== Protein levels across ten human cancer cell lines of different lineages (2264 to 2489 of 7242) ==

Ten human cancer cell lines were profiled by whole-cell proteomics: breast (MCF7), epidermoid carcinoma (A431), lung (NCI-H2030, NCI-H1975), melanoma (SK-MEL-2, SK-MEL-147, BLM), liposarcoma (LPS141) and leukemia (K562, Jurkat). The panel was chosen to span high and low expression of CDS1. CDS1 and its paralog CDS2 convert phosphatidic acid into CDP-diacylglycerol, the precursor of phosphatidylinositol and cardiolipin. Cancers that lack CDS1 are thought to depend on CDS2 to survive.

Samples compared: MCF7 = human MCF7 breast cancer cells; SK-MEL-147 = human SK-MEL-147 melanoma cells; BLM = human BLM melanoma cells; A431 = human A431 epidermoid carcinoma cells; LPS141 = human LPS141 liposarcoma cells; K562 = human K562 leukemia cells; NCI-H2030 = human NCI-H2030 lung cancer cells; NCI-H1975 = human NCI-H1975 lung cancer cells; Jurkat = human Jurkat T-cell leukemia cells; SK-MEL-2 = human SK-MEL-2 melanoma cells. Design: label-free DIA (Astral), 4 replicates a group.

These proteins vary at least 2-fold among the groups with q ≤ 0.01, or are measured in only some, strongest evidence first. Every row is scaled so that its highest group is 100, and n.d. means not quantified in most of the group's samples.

Gene	Protein name	MCF7	SK-MEL-147	BLM	A431	LPS141	K562	NCI-H2030	NCI-H1975	Jurkat	SK-MEL-2
ARPIN	Arpin	29	74	35	100	81	n.d.	41	60	n.d.	19
PLD1	Phospholipase D1	23	23	13	26	15	59	100	28	n.d.	62
ADO	2-aminoethanethiol dioxygenase	50	77	100	29	53	56	36	46	42	79
LCLAT1	Lysocardiolipin acyltransferase 1	97	71	15	100	78	57	79	72	52	69
CDCA7L	Cell division cycle-associated 7-like protein	n.d.	22	39	32	16	n.d.	29	19	100	16
GAK	Cyclin-G-associated kinase	100	49	37	39	27	47	52	47	64	68
MARK2	Serine/threonine-protein kinase MARK2	87	74	77	78	82	61	51	100	30	43
BUD13	BUD13 homolog	31	45	67	35	44	62	48	68	100	30
GALNT2	Polypeptide N-acetylgalactosaminyltransferase 2	27	42	41	44	58	51	45	100	36	67
CLUH	Clustered mitochondria protein homolog	66	49	98	56	38	39	51	100	58	48
SORBS1	Sorbin and SH3 domain-containing protein 1	n.d.	27	n.d.	52	37	100	26	39	16	83
API5	Apoptosis inhibitor 5	57	71	100	78	88	77	33	86	52	65
BIN1	Myc box-dependent-interacting protein 1	n.d.	100	63	57	34	n.d.	28	45	46	n.d.
NUDT16	U8 snoRNA-decapping enzyme	29	52	61	100	48	35	21	91	n.d.	55
MFSD10	Major facilitator superfamily domain-containing protein 10	100	53	65	43	20	15	23	29	34	73
CTU1	Cytoplasmic tRNA 2-thiolation protein 1	30	54	30	34	26	100	32	42	29	47
WDR74	WD repeat-containing protein 74	28	99	100	46	77	86	43	63	71	76
KIFC3	Kinesin-like protein KIFC3	21	21	33	22	16	16	100	18	n.d.	24
ERCC5	DNA excision repair protein ERCC-5	24	34	21	59	100	27	19	25	50	27
SEPTIN11	Septin-11	43	54	100	50	91	53	47	58	28	54
CUL2	Cullin-2	54	52	79	55	51	38	100	29	66	43
DNLZ	DNL-type zinc finger protein	100	42	46	14	14	12	44	45	14	22
HNRNPUL1	Heterogeneous nuclear ribonucleoprotein U-like protein 1	60	100	83	85	77	95	84	36	78	67
ARL15	ADP-ribosylation factor-like protein 15	43	41	25	18	35	100	47	19	27	36
POLR1F	DNA-directed RNA polymerase I subunit RPA43	26	81	79	82	71	50	48	47	100	79
DAGLB	Diacylglycerol lipase-beta	100	70	64	61	55	25	39	60	43	54
AKAP10	A-kinase anchor protein 10, mitochondrial	77	36	47	38	66	25	100	74	50	89
CSNK1E	Casein kinase I isoform epsilon	30	100	38	20	58	30	69	54	61	98
HDHD3	Haloacid dehalogenase-like hydrolase domain-containing protein 3	100	24	n.d.	27	16	44	19	51	45	46
TNPO2	Transportin-2	75	43	30	31	54	26	36	100	26	57
CCND1	G1/S-specific cyclin-D1	92	97	76	24	100	n.d.	14	27	n.d.	69
PPM1A	Protein phosphatase 1A	100	63	49	30	36	40	42	84	80	52
ERAL1	GTPase Era, mitochondrial	43	50	49	57	35	100	29	63	39	67
SNX17	Sorting nexin-17	67	63	83	100	86	28	76	66	73	85
BICD2	Protein bicaudal D homolog 2	44	97	100	48	68	33	40	71	35	59
SEC61G	Protein transport protein Sec61 subunit gamma	100	74	87	84	88	17	47	61	56	82
DECR2	Peroxisomal 2,4-dienoyl-CoA reductase [(3E)-enoyl-CoA-producing]	62	n.d.	20	9	14	21	100	23	25	19
ATRN	Attractin	55	69	44	93	53	19	26	100	23	84
ARHGEF11	Rho guanine nucleotide exchange factor 11	27	32	51	33	36	23	46	35	25	100
LAGE3	EKC/KEOPS complex subunit LAGE3	47	29	38	25	24	55	100	52	55	48
PPP1R21	Protein phosphatase 1 regulatory subunit 21	100	75	45	93	50	45	92	26	35	67
TRIP13	Pachytene checkpoint protein 2 homolog	46	92	60	77	60	51	88	100	62	28
DNAJC17	DnaJ homolog subfamily C member 17	38	44	29	28	70	36	100	31	51	29
EML1	Echinoderm microtubule-associated protein-like 1	100	47	55	n.d.	81	n.d.	44	22	n.d.	n.d.
FGF2	Fibroblast growth factor 2	n.d.	n.d.	100	58	40	19	30	n.d.	n.d.	6
OCLN	Occludin	74	5	n.d.	100	72	n.d.	62	n.d.	n.d.	n.d.
PGLS	6-phosphogluconolactonase	60	29	35	69	60	55	89	100	28	60
GLRX2	Glutaredoxin-2, mitochondrial	60	100	83	14	45	77	17	48	22	58
SATB2	DNA-binding protein SATB2	n.d.	100	97	n.d.	49	85	38	19	47	14
LIMD1	LIM domain-containing protein 1	25	48	100	33	52	46	57	55	38	42
H2AX	Histone H2AX	51	43	40	41	46	54	40	55	100	29
RRP12	RRP12-like protein	37	66	46	56	35	50	76	47	52	100
UBA7	Ubiquitin-like modifier-activating enzyme 7	n.d.	15	n.d.	100	24	n.d.	n.d.	54	n.d.	36
GAS2L1	GAS2-like protein 1	40	31	38	n.d.	42	18	79	100	81	13
HYOU1	Hypoxia up-regulated protein 1	54	63	43	61	100	99	79	82	42	41
HPS6	BLOC-2 complex member HPS6	71	68	68	100	69	32	63	78	22	64
MITD1	MIT domain-containing protein 1	27	64	79	61	33	44	44	22	100	n.d.
ATP6V0D1	V-type proton ATPase subunit d 1	100	34	50	64	39	61	69	48	28	66
PRKCQ	Protein kinase C theta type	n.d.	n.d.	n.d.	10	13	46	27	n.d.	100	n.d.
TSC22D2	TSC22 domain family protein 2	73	73	77	67	100	75	22	84	16	33
KIF13B	Kinesin-like protein KIF13B	41	51	26	94	59	43	39	20	38	100
CHMP3	Charged multivesicular body protein 3	91	64	79	83	88	31	100	97	25	25
SGPL1	Sphingosine-1-phosphate lyase 1	100	31	48	46	56	21	72	49	37	33
CDAN1	Codanin-1	41	30	24	46	50	100	58	42	70	28
PON2	Serum paraoxonase/arylesterase 2	20	39	64	39	34	15	43	47	n.d.	100
ARAP3	Arf-GAP with Rho-GAP domain, ANK repeat and PH domain-containing protein 3	n.d.	100	50	78	74	46	n.d.	16	n.d.	81
AGK	Acylglycerol kinase, mitochondrial	54	55	43	48	37	89	39	88	47	100
EIF6	Eukaryotic translation initiation factor 6	28	95	85	85	48	70	88	73	36	100
ZCCHC17	Zinc finger CCHC domain-containing protein 17	32	33	49	44	65	50	25	43	51	100
RAB34	Ras-related protein Rab-34	n.d.	59	59	87	100	n.d.	n.d.	94	n.d.	25
CDCA8	Borealin	28	58	100	41	70	94	61	51	72	42
MINPP1	Multiple inositol polyphosphate phosphatase 1	47	37	54	80	68	89	88	48	30	100
CT45A10/CT45A8/CT45A9/…	Cancer/testis antigen family 45 member A10	n.d.	n.d.	21	n.d.	n.d.	83	n.d.	100	n.d.	45
GOLPH3	Golgi phosphoprotein 3	89	61	41	66	39	58	47	100	43	31
ERAP2	Endoplasmic reticulum aminopeptidase 2	n.d.	23	n.d.	n.d.	100	n.d.	36	42	54	90
GOLGB1	Golgin subfamily B member 1	95	42	67	100	65	34	42	87	49	78
PIEZO1	Piezo-type mechanosensitive ion channel component 1	100	50	59	26	78	72	31	44	47	42
UBE2G2	Ubiquitin-conjugating enzyme E2 G2	46	100	52	53	78	59	68	37	23	67
DSCC1	Sister chromatid cohesion protein DCC1	55	71	47	65	87	44	95	21	100	88
IGF1R	Insulin-like growth factor 1 receptor	100	24	29	27	65	n.d.	23	26	n.d.	54
VPS50	Syndetin	76	51	41	55	31	56	60	100	59	53
ATF6	Cyclic AMP-dependent transcription factor ATF-6 alpha	14	73	95	75	88	48	74	100	41	54
TAMM41	Phosphatidate cytidylyltransferase, mitochondrial	67	33	20	25	25	100	16	59	66	50
HSPA5	Endoplasmic reticulum chaperone BiP	45	100	54	74	86	71	57	66	33	49
KNL1	Outer kinetochore KNL1 complex subunit KNL1	30	53	75	59	79	100	87	76	90	65
LSM3	U6 snRNA-associated Sm-like protein LSm3	28	28	20	49	29	100	49	45	29	25
ATG4B	Cysteine protease ATG4B	100	36	74	21	58	26	27	72	83	49
NUDC	Nuclear migration protein nudC	44	49	78	78	77	100	53	41	94	64
ANKRD44	Serine/threonine-protein phosphatase 6 regulatory ankyrin repeat subunit B	13	28	18	n.d.	40	n.d.	20	n.d.	37	100
NOA1	Nitric oxide-associated protein 1	66	72	39	100	55	83	29	85	71	88
DNAJB14	DnaJ homolog subfamily B member 14	55	68	76	46	76	13	45	72	100	87
XRCC1	DNA repair protein XRCC1	89	73	87	71	95	100	61	31	72	78
EPS8L2	Epidermal growth factor receptor kinase substrate 8-like protein 2	60	29	14	100	n.d.	n.d.	n.d.	14	n.d.	n.d.
H3-7/H3-4/H3-3A/…	Histone H3-7	53	52	39	45	45	71	31	34	100	31
SNTB1	Beta-1-syntrophin	n.d.	40	68	n.d.	100	n.d.	9	n.d.	30	99
GPALPP1	GPALPP motifs-containing protein 1	39	37	30	54	32	59	38	20	100	25
ITPRIP	Inositol 1,4,5-trisphosphate receptor-interacting protein	31	100	81	21	73	37	38	67	34	57
TIMELESS	Protein timeless homolog	49	44	33	54	30	42	59	46	100	43
PPP2R5D	Serine/threonine-protein phosphatase 2A 56 kDa regulatory subunit delta isoform	45	29	31	100	41	40	65	65	73	30
PLPBP	Pyridoxal phosphate homeostasis protein	52	32	40	74	58	38	50	34	100	69
NARS1	Asparagine--tRNA ligase, cytoplasmic	39	67	89	96	49	95	80	58	63	100
CHTF18	Chromosome transmission fidelity protein 18 homolog	62	71	34	59	65	49	58	14	100	67
SEPTIN10	Septin-10	22	61	64	82	53	n.d.	80	78	n.d.	100
USP22	Ubiquitin carboxyl-terminal hydrolase 22	38	68	60	30	61	30	44	86	73	100
RUNX3	Runt-related transcription factor 3	n.d.	n.d.	11	n.d.	63	n.d.	n.d.	n.d.	16	100
ST13P4/ST13P5/ST13	Putative protein FAM10A4	30	50	25	46	53	29	45	38	47	100
GPR89A/GPR89B	Golgi pH regulator A	100	32	34	33	38	37	14	67	34	39
SLC9A1	Sodium/hydrogen exchanger 1	81	15	16	100	34	n.d.	17	27	17	19
FBXL6	F-box/LRR-repeat protein 6	44	100	29	70	60	n.d.	31	19	61	65
TMEM63A	Mechanosensitive cation channel TMEM63A	81	24	10	68	21	59	49	35	17	100
THG1L	Probable tRNA(His) guanylyltransferase	59	62	72	33	81	74	48	38	30	100
TRIM14	Tripartite motif-containing protein 14	16	35	100	38	27	54	22	85	98	34
CAMSAP1	Calmodulin-regulated spectrin-associated protein 1	71	79	72	30	35	52	39	100	54	69
PAFAH1B3	Platelet-activating factor acetylhydrolase IB subunit alpha1	80	71	72	50	41	89	100	36	93	38
DUSP10	Dual specificity protein phosphatase 10	n.d.	100	n.d.	24	14	7	n.d.	15	n.d.	56
MBD2	Methyl-CpG-binding domain protein 2	52	53	100	72	31	36	47	63	69	44
XAGE1A	X antigen family member 1	n.d.	2	n.d.	n.d.	n.d.	n.d.	n.d.	100	n.d.	n.d.
TCEAL1	Transcription elongation factor A protein-like 1	31	29	22	14	19	n.d.	100	48	24	39
KIAA0319L	Dyslexia-associated protein KIAA0319-like protein	100	21	58	68	65	99	73	63	31	94
TMEM35B	Transmembrane protein 35B	77	28	43	79	76	28	100	26	87	50
LAMB2	Laminin subunit beta-2	45	37	30	28	60	n.d.	70	100	n.d.	37
ETFB	Electron transfer flavoprotein subunit beta	71	27	42	49	38	100	61	50	28	48
ACO1	Cytoplasmic aconitate hydratase	34	33	100	48	54	69	34	55	89	91
TIMP2	Metalloproteinase inhibitor 2	17	66	100	62	91	n.d.	33	35	17	68
RABEP1	Rab GTPase-binding effector protein 1	91	48	56	32	48	33	33	100	67	50
DCTD	Deoxycytidylate deaminase	21	100	72	48	85	57	30	42	57	64
CUTC	Copper homeostasis protein cutC homolog	18	49	45	26	35	31	53	100	45	37
FBXO2	F-box only protein 2	9	n.d.	n.d.	66	n.d.	n.d.	100	77	n.d.	n.d.
ZHX2	Zinc fingers and homeoboxes protein 2	100	34	33	42	59	n.d.	22	75	36	27
ARF6	ADP-ribosylation factor 6	100	62	60	49	54	27	65	80	41	57
SCRIB	Protein scribble homolog	100	52	47	59	48	47	52	35	41	54
UXT	Protein UXT	21	97	100	50	66	66	64	64	72	59
ATP5IF1	ATPase inhibitor, mitochondrial	54	24	22	41	31	100	38	26	33	27
NR2F2/NR2F1	COUP transcription factor 2	100	95	58	46	26	35	28	40	n.d.	22
SGSH	N-sulphoglucosamine sulphohydrolase	100	48	36	20	39	20	49	52	n.d.	40
PEX13	Peroxisomal membrane protein PEX13	60	46	38	40	34	23	100	36	37	15
NUDT12	NAD-capped RNA hydrolase NUDT12	73	55	30	65	52	82	70	24	n.d.	100
NFU1	NFU1 iron-sulfur cluster scaffold homolog, mitochondrial	79	30	44	46	51	64	100	41	34	37
AHCY	Adenosylhomocysteinase	46	49	65	74	29	42	100	57	42	75
BCAS3	BCAS3 microtubule associated cell migration factor	100	20	43	38	46	15	19	31	28	61
UQCRB	Cytochrome b-c1 complex subunit 7	100	52	70	53	48	72	69	45	29	48
CLCN7	H(+)/Cl(-) exchange transporter 7	28	28	31	23	29	33	37	30	39	100
VPS33B	Vacuolar protein sorting-associated protein 33B	100	54	34	48	55	57	84	36	64	73
DCAKD	Dephospho-CoA kinase domain-containing protein	79	25	33	51	58	68	48	25	100	26
DUS2	tRNA-dihydrouridine(20) synthase [NAD(P)+]-like	61	56	80	57	49	28	100	99	77	51
CLSPN	Claspin	27	53	100	33	98	75	64	48	75	75
RASA2	Ras GTPase-activating protein 2	23	47	53	70	44	51	26	48	100	65
GLUD2	Glutamate dehydrogenase 2, mitochondrial	30	9	n.d.	n.d.	n.d.	43	30	n.d.	n.d.	100
CNPY2	Protein canopy homolog 2	100	71	35	63	54	62	71	43	43	88
PUM3	Pumilio homolog 3	54	79	100	67	69	58	51	36	92	99
MAP2K4	Dual specificity mitogen-activated protein kinase kinase 4	46	40	40	43	48	30	46	100	51	32
FIP1L1	Pre-mRNA 3'-end-processing factor FIP1	54	56	53	80	55	100	32	49	60	60
TRAPPC9	Trafficking protein particle complex subunit 9	100	36	22	50	44	53	76	33	60	60
TBC1D5	TBC1 domain family member 5	93	43	96	35	79	83	82	78	100	87
NCKIPSD	NCK-interacting protein with SH3 domain	47	57	67	26	69	36	64	100	53	86
SLC17A5	Sialin	28	11	15	76	28	n.d.	100	n.d.	25	83
SLC1A3	Excitatory amino acid transporter 1	n.d.	7	n.d.	100	15	n.d.	9	n.d.	n.d.	n.d.
TNPO3	Transportin-3	51	39	47	50	36	100	44	58	56	78
DGKZ	Diacylglycerol kinase zeta	84	89	57	78	44	92	22	67	100	51
THBS1	Thrombospondin-1	52	100	36	10	91	n.d.	59	20	49	12
PHAX	Phosphorylated adapter RNA export protein	51	78	82	48	68	32	62	56	47	100
PDE4DIP	Myomegalin	100	37	46	48	44	22	38	58	42	64
CRELD2	Protein disulfide isomerase CRELD2	61	51	31	91	56	29	100	70	43	18
SASH1	SAM and SH3 domain-containing protein 1	80	27	23	51	75	n.d.	26	n.d.	n.d.	100
PELP1	Proline-, glutamic acid- and leucine-rich protein 1	68	70	72	34	65	67	55	100	34	73
BZW1	eIF5-mimic protein 2	77	93	100	51	69	31	80	46	53	52
RFC3	Replication factor C subunit 3	41	64	57	54	54	51	65	37	100	73
EHBP1	EH domain-binding protein 1	34	100	69	54	82	43	72	50	36	77
AP3B1	AP-3 complex subunit beta-1	81	88	62	77	85	46	100	72	39	34
PLAUR	Urokinase plasminogen activator surface receptor	n.d.	100	69	23	69	n.d.	63	15	n.d.	12
EPHB4	Ephrin type-B receptor 4	100	22	26	23	22	69	51	68	n.d.	51
GIT1	ARF GTPase-activating protein GIT1	67	34	24	54	29	37	48	55	100	59
COG7	Conserved oligomeric Golgi complex subunit 7	100	37	39	53	36	43	67	42	45	55
CDK5	Cyclin-dependent kinase 5	46	56	22	25	23	45	50	37	74	100
IPO8	Importin-8	38	43	100	37	75	52	24	72	73	70
RPL36A	Large ribosomal subunit protein eL42	27	39	41	100	54	68	74	91	32	41
CSTF2T	Cleavage stimulation factor subunit 2 tau variant	29	44	100	34	37	70	42	29	36	44
CDKN1B	Cyclin-dependent kinase inhibitor 1B	100	16	16	10	19	12	15	17	9	12
FLII	Protein flightless-1 homolog	68	75	78	61	69	36	51	100	69	49
GMPS	GMP synthase [glutamine-hydrolyzing]	47	55	78	100	57	86	40	62	33	61
PSMG2	Proteasome assembly chaperone 2	29	58	77	100	62	87	70	41	79	71
THTPA	Thiamine-triphosphatase	46	31	26	9	31	25	100	42	25	45
INPP5K	Inositol polyphosphate 5-phosphatase K	55	53	75	24	64	21	74	92	47	100
NUDT11/NUDT4/NUDT10/…	Diphosphoinositol polyphosphate phosphohydrolase 3-beta	23	44	22	23	36	100	28	25	20	77
CNTNAP4	Contactin-associated protein-like 4	25	n.d.	47	n.d.	100	n.d.	11	70	73	37
LTV1	Protein LTV1 homolog	30	52	84	89	56	100	59	68	58	73
AKTIP	AKT-interacting protein	81	55	37	100	31	22	49	38	24	73
SLC39A6	Zinc transporter ZIP6	100	n.d.	6	n.d.	n.d.	4	n.d.	n.d.	7	n.d.
CTSL	Procathepsin L	41	24	58	19	52	51	100	30	n.d.	40
AKT2	RAC-beta serine/threonine-protein kinase	70	83	88	52	48	45	56	29	100	59
ZNF326	DBIRD complex subunit ZNF326	22	26	66	100	59	61	47	51	39	46
SLC18B1	MFS-type transporter SLC18B1	n.d.	11	n.d.	33	n.d.	100	66	n.d.	34	56
ARMCX3	Armadillo repeat-containing X-linked protein 3	64	44	38	37	58	33	62	100	24	60
IFT22	Intraflagellar transport protein 22 homolog	74	33	58	100	24	17	80	61	19	56
USP47	Ubiquitin carboxyl-terminal hydrolase 47	33	60	84	49	51	54	29	100	69	40
FRS2	Fibroblast growth factor receptor substrate 2	21	12	10	15	100	n.d.	9	10	n.d.	10
CAT	Catalase	22	36	28	39	16	100	24	69	28	58
TRIM65	E3 ubiquitin-protein ligase TRIM65	45	46	41	57	40	67	18	36	100	45
GRN	Progranulin	76	39	26	100	38	24	51	40	17	65
SUPV3L1	ATP-dependent RNA helicase SUPV3L1, mitochondrial	41	36	74	43	38	100	47	63	59	37
STAMBP	STAM-binding protein	70	40	33	47	65	44	100	41	57	66
NACC1	Nucleus accumbens-associated protein 1	64	39	27	76	42	31	63	100	49	44
NSF	Vesicle-fusing ATPase	97	40	44	72	100	64	49	65	64	46
UQCRH	Cytochrome b-c1 complex subunit 6, mitochondrial	91	51	76	49	57	100	94	42	30	57
NSUN5	28S rRNA (cytosine-C(5))-methyltransferase	60	37	31	56	39	79	74	51	99	100
ADSS1	Adenylosuccinate synthetase isozyme 1	100	n.d.	n.d.	8	n.d.	20	44	n.d.	n.d.	n.d.
BLM	RecQ-like DNA helicase BLM	30	53	39	50	67	100	39	27	45	49
EPS15L1	Epidermal growth factor receptor substrate 15-like 1	100	41	34	47	45	39	49	47	45	35
C5orf22	UPF0489 protein C5orf22	51	53	27	53	30	38	76	100	33	38
PTGFRN	Prostaglandin F2 receptor negative regulator	8	10	n.d.	100	20	12	7	19	n.d.	3
TCF3	Transcription factor E2-alpha	26	45	20	22	32	41	30	52	100	19
PRORP	Mitochondrial ribonuclease P catalytic subunit	100	52	41	62	30	54	82	62	49	65
POLR3D	DNA-directed RNA polymerase III subunit RPC4	31	56	30	42	34	100	52	48	47	54
TBRG4	FAST kinase domain-containing protein 4	52	32	55	56	31	73	64	57	52	100
SPAST	Spastin	40	34	41	63	38	100	67	38	35	31
EIF2B3	Translation initiation factor eIF2B subunit gamma	41	52	56	39	59	100	30	43	61	40
OSBPL9	Oxysterol-binding protein-related protein 9	60	73	58	85	100	54	32	47	41	65
SCAMP2	Secretory carrier-associated membrane protein 2	100	25	25	47	52	38	43	33	37	36
UGP2	UTP--glucose-1-phosphate uridylyltransferase	59	43	35	43	100	38	72	71	34	62
C16orf87	UPF0547 protein C16orf87	13	100	54	73	60	61	59	37	74	31
YLPM1	YLP motif-containing protein 1	76	62	68	100	55	42	66	59	39	57
PPME1	Protein phosphatase methylesterase 1	34	53	100	49	36	71	44	48	41	82
MRFAP1	MORF4 family-associated protein 1	68	74	70	29	100	16	71	49	42	46
CUL7	Cullin-7	78	77	27	100	78	39	89	81	31	72
DCK	Deoxycytidine kinase	27	63	100	32	56	42	26	38	44	50
STING1	Stimulator of interferon genes protein	n.d.	27	15	35	100	87	n.d.	33	46	20